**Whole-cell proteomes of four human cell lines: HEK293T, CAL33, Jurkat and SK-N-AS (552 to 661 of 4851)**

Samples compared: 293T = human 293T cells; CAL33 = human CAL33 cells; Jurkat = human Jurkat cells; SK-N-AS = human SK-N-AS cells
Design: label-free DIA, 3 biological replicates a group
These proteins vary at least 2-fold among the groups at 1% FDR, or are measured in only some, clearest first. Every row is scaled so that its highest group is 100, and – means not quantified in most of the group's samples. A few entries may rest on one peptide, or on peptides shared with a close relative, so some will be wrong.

{"gene name": "P3H3", "accession": "Q8IVL6", "description": "Prolyl 3-hydroxylase 3", "293T": 29, "CAL33": 5, "Jurkat": 8, "SK-N-AS": 100}
{"gene name": "RADX", "accession": "Q6NSI4", "description": "RPA-related protein RADX", "293T": 100, "CAL33": 5, "Jurkat": 19, "SK-N-AS": 16}
{"gene name": "TP53I3", "accession": "Q53FA7", "description": "Quinone oxidoreductase PIG3", "293T": 29, "CAL33": 5, "Jurkat": 19, "SK-N-AS": 100}
{"gene name": "IVL", "accession": "P07476", "description": "Involucrin", "293T": 4, "CAL33": 100, "Jurkat": 2, "SK-N-AS": 6}
{"gene name": "HPGDS", "accession": "O60760", "description": "Hematopoietic prostaglandin D synthase", "293T": "–", "CAL33": 2, "Jurkat": 4, "SK-N-AS": 100}
{"gene name": "SLC30A1", "accession": "Q9Y6M5", "description": "Proton-coupled zinc antiporter SLC30A1", "293T": 34, "CAL33": 52, "Jurkat": 16, "SK-N-AS": 100}
{"gene name": "AK1", "accession": "P00568", "description": "Adenylate kinase isoenzyme 1", "293T": 87, "CAL33": 100, "Jurkat": 8, "SK-N-AS": 68}
{"gene name": "ITGB4", "accession": "P16144", "description": "Integrin beta-4", "293T": 11, "CAL33": 100, "Jurkat": 6, "SK-N-AS": 15}
{"gene name": "TMCO3", "accession": "Q6UWJ1", "description": "Transmembrane and coiled-coil domain-containing protein 3", "293T": 10, "CAL33": 73, "Jurkat": 8, "SK-N-AS": 100}
{"gene name": "COTL1", "accession": "Q14019", "description": "Coactosin-like protein", "293T": 27, "CAL33": 100, "Jurkat": 99, "SK-N-AS": 15}
{"gene name": "B3GAT3", "accession": "O94766", "description": "Galactosylgalactosylxylosylprotein 3-beta-glucuronosyltransferase 3", "293T": 35, "CAL33": 15, "Jurkat": 30, "SK-N-AS": 100}
{"gene name": "VRK3", "accession": "Q8IV63", "description": "Serine/threonine-protein kinase VRK3", "293T": 50, "CAL33": 11, "Jurkat": 100, "SK-N-AS": 21}
{"gene name": "RPS6KA1", "accession": "Q15418", "description": "Ribosomal protein S6 kinase alpha-1", "293T": 32, "CAL33": 100, "Jurkat": 34, "SK-N-AS": 18}
{"gene name": "GOLIM4", "accession": "O00461", "description": "Golgi integral membrane protein 4", "293T": 47, "CAL33": 38, "Jurkat": 9, "SK-N-AS": 100}
{"gene name": "NTPCR", "accession": "Q9BSD7", "description": "Cancer-related nucleoside-triphosphatase", "293T": 80, "CAL33": 19, "Jurkat": 100, "SK-N-AS": 80}
{"gene name": "ARHGAP1", "accession": "Q07960", "description": "Rho GTPase-activating protein 1", "293T": 20, "CAL33": 85, "Jurkat": 40, "SK-N-AS": 100}
{"gene name": "SSH3", "accession": "Q8TE77", "description": "Protein phosphatase Slingshot homolog 3", "293T": 8, "CAL33": 100, "Jurkat": 12, "SK-N-AS": 11}
{"gene name": "DDX60", "accession": "Q8IY21", "description": "Probable ATP-dependent RNA helicase DDX60", "293T": 10, "CAL33": 100, "Jurkat": 10, "SK-N-AS": 14}
{"gene name": "NXN", "accession": "Q6DKJ4", "description": "Nucleoredoxin", "293T": 39, "CAL33": 100, "Jurkat": 23, "SK-N-AS": 9}
{"gene name": "RUFY2", "accession": "Q8WXA3", "description": "RUN and FYVE domain-containing protein 2", "293T": 44, "CAL33": 100, "Jurkat": 10, "SK-N-AS": 35}
{"gene name": "RNF149", "accession": "Q8NC42", "description": "E3 ubiquitin-protein ligase RNF149", "293T": 13, "CAL33": 100, "Jurkat": 43, "SK-N-AS": 34}
{"gene name": "L1CAM", "accession": "P32004", "description": "Neural cell adhesion molecule L1", "293T": 1, "CAL33": 8, "Jurkat": 14, "SK-N-AS": 100}
{"gene name": "STARD5", "accession": "Q9NSY2", "description": "StAR-related lipid transfer protein 5", "293T": 2, "CAL33": 100, "Jurkat": 3, "SK-N-AS": "–"}
{"gene name": "EHBP1L1", "accession": "Q8N3D4", "description": "EH domain-binding protein 1-like protein 1", "293T": 6, "CAL33": 100, "Jurkat": 16, "SK-N-AS": 79}
{"gene name": "UBE2C", "accession": "O00762", "description": "Ubiquitin-conjugating enzyme E2 C", "293T": 76, "CAL33": 100, "Jurkat": 18, "SK-N-AS": 32}
{"gene name": "STMN1", "accession": "P16949", "description": "Stathmin", "293T": 18, "CAL33": 18, "Jurkat": 100, "SK-N-AS": 45}
{"gene name": "MID1", "accession": "O15344", "description": "E3 ubiquitin-protein ligase Midline-1", "293T": 100, "CAL33": 15, "Jurkat": 5, "SK-N-AS": 10}
{"gene name": "FMNL2", "accession": "Q96PY5", "description": "Formin-like protein 2", "293T": 34, "CAL33": 51, "Jurkat": 10, "SK-N-AS": 100}
{"gene name": "OSBPL3", "accession": "Q9H4L5", "description": "Oxysterol-binding protein-related protein 3", "293T": 20, "CAL33": 100, "Jurkat": 22, "SK-N-AS": 83}
{"gene name": "POGLUT3", "accession": "Q7Z4H8", "description": "Protein O-glucosyltransferase 3", "293T": 100, "CAL33": 57, "Jurkat": 11, "SK-N-AS": 81}
{"gene name": "PTBP2", "accession": "Q9UKA9", "description": "Polypyrimidine tract-binding protein 2", "293T": 100, "CAL33": 11, "Jurkat": 57, "SK-N-AS": 46}
{"gene name": "LAMB1", "accession": "P07942", "description": "Laminin subunit beta-1", "293T": 26, "CAL33": 52, "Jurkat": 7, "SK-N-AS": 100}
{"gene name": "VRK2", "accession": "Q86Y07", "description": "Serine/threonine-protein kinase VRK2", "293T": 58, "CAL33": 100, "Jurkat": 5, "SK-N-AS": 37}
{"gene name": "CD82", "accession": "P27701", "description": "CD82 antigen", "293T": 5, "CAL33": 69, "Jurkat": 100, "SK-N-AS": "–"}
{"gene name": "PARP4", "accession": "Q9UKK3", "description": "Protein mono-ADP-ribosyltransferase PARP4", "293T": 14, "CAL33": 100, "Jurkat": 20, "SK-N-AS": 62}
{"gene name": "WBP2", "accession": "Q969T9", "description": "WW domain-binding protein 2", "293T": 67, "CAL33": 17, "Jurkat": 53, "SK-N-AS": 100}
{"gene name": "ATP1A1", "accession": "P05023", "description": "Sodium/potassium-transporting ATPase subunit alpha-1", "293T": 45, "CAL33": 100, "Jurkat": 19, "SK-N-AS": 34}
{"gene name": "FXYD5", "accession": "Q96DB9", "description": "FXYD domain-containing ion transport regulator 5", "293T": 21, "CAL33": 100, "Jurkat": 10, "SK-N-AS": 15}
{"gene name": "POMP", "accession": "Q9Y244", "description": "Proteasome maturation protein", "293T": 18, "CAL33": 20, "Jurkat": 100, "SK-N-AS": 66}
{"gene name": "BIN1", "accession": "O00499", "description": "Myc box-dependent-interacting protein 1", "293T": 37, "CAL33": 29, "Jurkat": 19, "SK-N-AS": 100}
{"gene name": "IRF2BPL", "accession": "Q9H1B7", "description": "Probable E3 ubiquitin-protein ligase IRF2BPL", "293T": 17, "CAL33": 63, "Jurkat": 33, "SK-N-AS": 100}
{"gene name": "IFIT2", "accession": "P09913", "description": "Interferon-induced protein with tetratricopeptide repeats 2", "293T": 9, "CAL33": 100, "Jurkat": 7, "SK-N-AS": 10}
{"gene name": "SNX25", "accession": "Q9H3E2", "description": "Sorting nexin-25", "293T": 27, "CAL33": "–", "Jurkat": 4, "SK-N-AS": 100}
{"gene name": "FLNA", "accession": "P21333", "description": "Filamin-A", "293T": 22, "CAL33": 100, "Jurkat": 42, "SK-N-AS": 93}
{"gene name": "OTUD7B", "accession": "Q6GQQ9", "description": "OTU domain-containing protein 7B", "293T": 72, "CAL33": 72, "Jurkat": 17, "SK-N-AS": 100}
{"gene name": "SPATS2", "accession": "Q86XZ4", "description": "Spermatogenesis-associated serine-rich protein 2", "293T": 44, "CAL33": 54, "Jurkat": 16, "SK-N-AS": 100}
{"gene name": "GSE1", "accession": "Q14687", "description": "Genetic suppressor element 1", "293T": 36, "CAL33": 17, "Jurkat": 100, "SK-N-AS": 23}
{"gene name": "DCK", "accession": "P27707", "description": "Deoxycytidine kinase", "293T": 17, "CAL33": 24, "Jurkat": 100, "SK-N-AS": 24}
{"gene name": "MAGED2", "accession": "Q9UNF1", "description": "Melanoma-associated antigen D2", "293T": 89, "CAL33": 15, "Jurkat": 44, "SK-N-AS": 100}
{"gene name": "SULT1A1", "accession": "P50225", "description": "Sulfotransferase 1A1", "293T": 100, "CAL33": 12, "Jurkat": 4, "SK-N-AS": "–"}
{"gene name": "ZC3H3", "accession": "Q8IXZ2", "description": "Zinc finger CCCH domain-containing protein 3", "293T": 21, "CAL33": 100, "Jurkat": 11, "SK-N-AS": 23}
{"gene name": "LAMA5", "accession": "O15230", "description": "Laminin subunit alpha-5", "293T": 14, "CAL33": 98, "Jurkat": 27, "SK-N-AS": 100}
{"gene name": "TOP2B", "accession": "Q02880", "description": "DNA topoisomerase 2-beta", "293T": 56, "CAL33": 22, "Jurkat": 100, "SK-N-AS": 24}
{"gene name": "CHCHD6", "accession": "Q9BRQ6", "description": "MICOS complex subunit MIC25", "293T": 59, "CAL33": 29, "Jurkat": 100, "SK-N-AS": 11}
{"gene name": "JUN", "accession": "P05412", "description": "Transcription factor Jun", "293T": 88, "CAL33": 100, "Jurkat": 5, "SK-N-AS": 65}
{"gene name": "MAZ", "accession": "P56270", "description": "Myc-associated zinc finger protein", "293T": 100, "CAL33": 32, "Jurkat": 43, "SK-N-AS": 17}
{"gene name": "PRDX6", "accession": "P30041", "description": "Peroxiredoxin-6", "293T": 59, "CAL33": 36, "Jurkat": 20, "SK-N-AS": 100}
{"gene name": "RMDN3", "accession": "Q96TC7", "description": "Regulator of microtubule dynamics protein 3", "293T": 73, "CAL33": 97, "Jurkat": 20, "SK-N-AS": 100}
{"gene name": "DIAPH1", "accession": "O60610", "description": "Protein diaphanous homolog 1", "293T": 21, "CAL33": 65, "Jurkat": 100, "SK-N-AS": 21}
{"gene name": "PYGB", "accession": "P11216", "description": "Glycogen phosphorylase, brain form", "293T": 25, "CAL33": 100, "Jurkat": 22, "SK-N-AS": 42}
{"gene name": "STRBP", "accession": "Q96SI9", "description": "Spermatid perinuclear RNA-binding protein", "293T": 52, "CAL33": 25, "Jurkat": 100, "SK-N-AS": 19}
{"gene name": "ACOT7", "accession": "O00154", "description": "Cytosolic acyl coenzyme A thioester hydrolase", "293T": 32, "CAL33": 51, "Jurkat": 100, "SK-N-AS": 20}
{"gene name": "PKIA", "accession": "P61925", "description": "cAMP-dependent protein kinase inhibitor alpha", "293T": 7, "CAL33": "–", "Jurkat": 10, "SK-N-AS": 100}
{"gene name": "MTHFD1L", "accession": "Q6UB35", "description": "Monofunctional C1-tetrahydrofolate synthase, mitochondrial", "293T": 88, "CAL33": 46, "Jurkat": 100, "SK-N-AS": 18}
{"gene name": "SIX6", "accession": "O95475", "description": "Homeobox protein SIX6", "293T": "–", "CAL33": "–", "Jurkat": 100, "SK-N-AS": 3}
{"gene name": "SPDL1", "accession": "Q96EA4", "description": "Protein Spindly", "293T": 100, "CAL33": 17, "Jurkat": 38, "SK-N-AS": 65}
{"gene name": "PHLDA2", "accession": "Q53GA4", "description": "Pleckstrin homology-like domain family A member 2", "293T": 4, "CAL33": 100, "Jurkat": 21, "SK-N-AS": 8}
{"gene name": "SH3BP4", "accession": "Q9P0V3", "description": "SH3 domain-binding protein 4", "293T": 25, "CAL33": 100, "Jurkat": 10, "SK-N-AS": 78}
{"gene name": "ZDHHC21", "accession": "Q8IVQ6", "description": "Palmitoyltransferase ZDHHC21", "293T": 9, "CAL33": 100, "Jurkat": 43, "SK-N-AS": 65}
{"gene name": "CXADR", "accession": "P78310", "description": "Coxsackievirus and adenovirus receptor", "293T": 83, "CAL33": 100, "Jurkat": 16, "SK-N-AS": 16}
{"gene name": "ZNF512", "accession": "Q96ME7", "description": "Zinc finger protein 512", "293T": 63, "CAL33": 16, "Jurkat": 100, "SK-N-AS": 74}
{"gene name": "EVL", "accession": "Q9UI08", "description": "Ena/VASP-like protein", "293T": 12, "CAL33": 18, "Jurkat": 100, "SK-N-AS": 8}
{"gene name": "TCAF1", "accession": "Q9Y4C2", "description": "TRPM8 channel-associated factor 1", "293T": 100, "CAL33": 33, "Jurkat": 19, "SK-N-AS": 91}
{"gene name": "SPRY4", "accession": "Q9C004", "description": "Protein sprouty homolog 4", "293T": "–", "CAL33": 2, "Jurkat": "–", "SK-N-AS": 100}
{"gene name": "LDAF1", "accession": "Q96B96", "description": "Lipid droplet assembly factor 1", "293T": 17, "CAL33": 100, "Jurkat": 36, "SK-N-AS": 55}
{"gene name": "SHB", "accession": "Q15464", "description": "SH2 domain-containing adapter protein B", "293T": 75, "CAL33": 100, "Jurkat": 13, "SK-N-AS": 77}
{"gene name": "ANO6", "accession": "Q4KMQ2", "description": "Anoctamin-6", "293T": 16, "CAL33": 40, "Jurkat": 58, "SK-N-AS": 100}
{"gene name": "MAGEA11", "accession": "P43364", "description": "Melanoma-associated antigen 11", "293T": "–", "CAL33": 3, "Jurkat": "–", "SK-N-AS": 100}
{"gene name": "KIF7", "accession": "Q2M1P5", "description": "Kinesin-like protein KIF7", "293T": 100, "CAL33": 14, "Jurkat": 21, "SK-N-AS": 15}
{"gene name": "CNPY4", "accession": "Q8N129", "description": "Protein canopy homolog 4", "293T": 19, "CAL33": 11, "Jurkat": 12, "SK-N-AS": 100}
{"gene name": "AKR1C3", "accession": "P42330", "description": "Aldo-keto reductase family 1 member C3", "293T": "–", "CAL33": 100, "Jurkat": 7, "SK-N-AS": 10}
{"gene name": "KIAA1549", "accession": "Q9HCM3", "description": "UPF0606 protein KIAA1549", "293T": 41, "CAL33": 4, "Jurkat": 5, "SK-N-AS": 100}
{"gene name": "OTUD5", "accession": "Q96G74", "description": "OTU domain-containing protein 5", "293T": 100, "CAL33": 20, "Jurkat": 56, "SK-N-AS": 16}
{"gene name": "GAL", "accession": "P22466", "description": "Galanin peptides", "293T": 100, "CAL33": 4, "Jurkat": "–", "SK-N-AS": 20}
{"gene name": "ACTN4", "accession": "O43707", "description": "Alpha-actinin-4", "293T": 30, "CAL33": 100, "Jurkat": 20, "SK-N-AS": 42}
{"gene name": "SH3RF1", "accession": "Q7Z6J0", "description": "E3 ubiquitin-protein ligase SH3RF1", "293T": 39, "CAL33": 100, "Jurkat": 7, "SK-N-AS": 75}
{"gene name": "GDAP1", "accession": "Q8TB36", "description": "Ganglioside-induced differentiation-associated protein 1", "293T": 32, "CAL33": 12, "Jurkat": 63, "SK-N-AS": 100}
{"gene name": "CGGBP1", "accession": "Q9UFW8", "description": "CGG triplet repeat-binding protein 1", "293T": 58, "CAL33": 18, "Jurkat": 100, "SK-N-AS": 50}
{"gene name": "CLTA", "accession": "P09496", "description": "Clathrin light chain A", "293T": 49, "CAL33": 20, "Jurkat": 44, "SK-N-AS": 100}
{"gene name": "QNG1", "accession": "Q5T6V5", "description": "Queuosine 5'-phosphate N-glycosylase/hydrolase", "293T": 53, "CAL33": 18, "Jurkat": 33, "SK-N-AS": 100}
{"gene name": "MPC1", "accession": "Q9Y5U8", "description": "Mitochondrial pyruvate carrier 1", "293T": 13, "CAL33": 3, "Jurkat": 14, "SK-N-AS": 100}
{"gene name": "NPTX1", "accession": "Q15818", "description": "Neuronal pentraxin-1", "293T": 100, "CAL33": "–", "Jurkat": "–", "SK-N-AS": 4}
{"gene name": "REEP3", "accession": "Q6NUK4", "description": "Receptor expression-enhancing protein 3", "293T": 27, "CAL33": 100, "Jurkat": 10, "SK-N-AS": 20}
{"gene name": "CAPNS1", "accession": "P04632", "description": "Calpain small subunit 1", "293T": 21, "CAL33": 100, "Jurkat": 29, "SK-N-AS": 80}
{"gene name": "OCRL", "accession": "Q01968", "description": "Inositol polyphosphate 5-phosphatase OCRL", "293T": 100, "CAL33": 33, "Jurkat": 14, "SK-N-AS": 45}
{"gene name": "CD99L2", "accession": "Q8TCZ2", "description": "CD99 antigen-like protein 2", "293T": 100, "CAL33": 11, "Jurkat": 73, "SK-N-AS": 64}
{"gene name": "PPP1R3D", "accession": "O95685", "description": "Protein phosphatase 1 regulatory subunit 3D", "293T": 12, "CAL33": 100, "Jurkat": 5, "SK-N-AS": 19}
{"gene name": "SGSH", "accession": "P51688", "description": "N-sulphoglucosamine sulphohydrolase", "293T": 54, "CAL33": 32, "Jurkat": 13, "SK-N-AS": 100}
{"gene name": "HIP1R", "accession": "O75146", "description": "Huntingtin-interacting protein 1-related protein", "293T": 79, "CAL33": 100, "Jurkat": 88, "SK-N-AS": 17}
{"gene name": "SLC12A6", "accession": "Q9UHW9", "description": "Solute carrier family 12 member 6", "293T": 21, "CAL33": 100, "Jurkat": 9, "SK-N-AS": 5}
{"gene name": "RBM38", "accession": "Q9H0Z9", "description": "RNA-binding protein 38", "293T": 69, "CAL33": 100, "Jurkat": 51, "SK-N-AS": 17}
{"gene name": "FAM50A", "accession": "Q14320", "description": "Protein FAM50A", "293T": 100, "CAL33": 19, "Jurkat": 50, "SK-N-AS": 42}
{"gene name": "SEC14L2", "accession": "O76054", "description": "SEC14-like protein 2", "293T": 25, "CAL33": 100, "Jurkat": 19, "SK-N-AS": 44}
{"gene name": "OTUD3", "accession": "Q5T2D3", "description": "OTU domain-containing protein 3", "293T": 35, "CAL33": 100, "Jurkat": 6, "SK-N-AS": "–"}
{"gene name": "FAM114A1", "accession": "Q8IWE2", "description": "Protein NOXP20", "293T": 11, "CAL33": 88, "Jurkat": 14, "SK-N-AS": 100}
{"gene name": "SLC37A4", "accession": "O43826", "description": "Glucose-6-phosphate exchanger SLC37A4", "293T": 100, "CAL33": 6, "Jurkat": "–", "SK-N-AS": 27}
{"gene name": "LDAH", "accession": "Q9H6V9", "description": "Lipid droplet-associated hydrolase", "293T": 12, "CAL33": 31, "Jurkat": 85, "SK-N-AS": 100}
{"gene name": "FABP5", "accession": "Q01469", "description": "Fatty acid-binding protein 5", "293T": 24, "CAL33": 53, "Jurkat": 100, "SK-N-AS": 24}
{"gene name": "RGS10", "accession": "O43665", "description": "Regulator of G-protein signaling 10", "293T": 65, "CAL33": 100, "Jurkat": 99, "SK-N-AS": 12}
{"gene name": "BICD2", "accession": "Q8TD16", "description": "Protein bicaudal D homolog 2", "293T": 30, "CAL33": 100, "Jurkat": 20, "SK-N-AS": 61}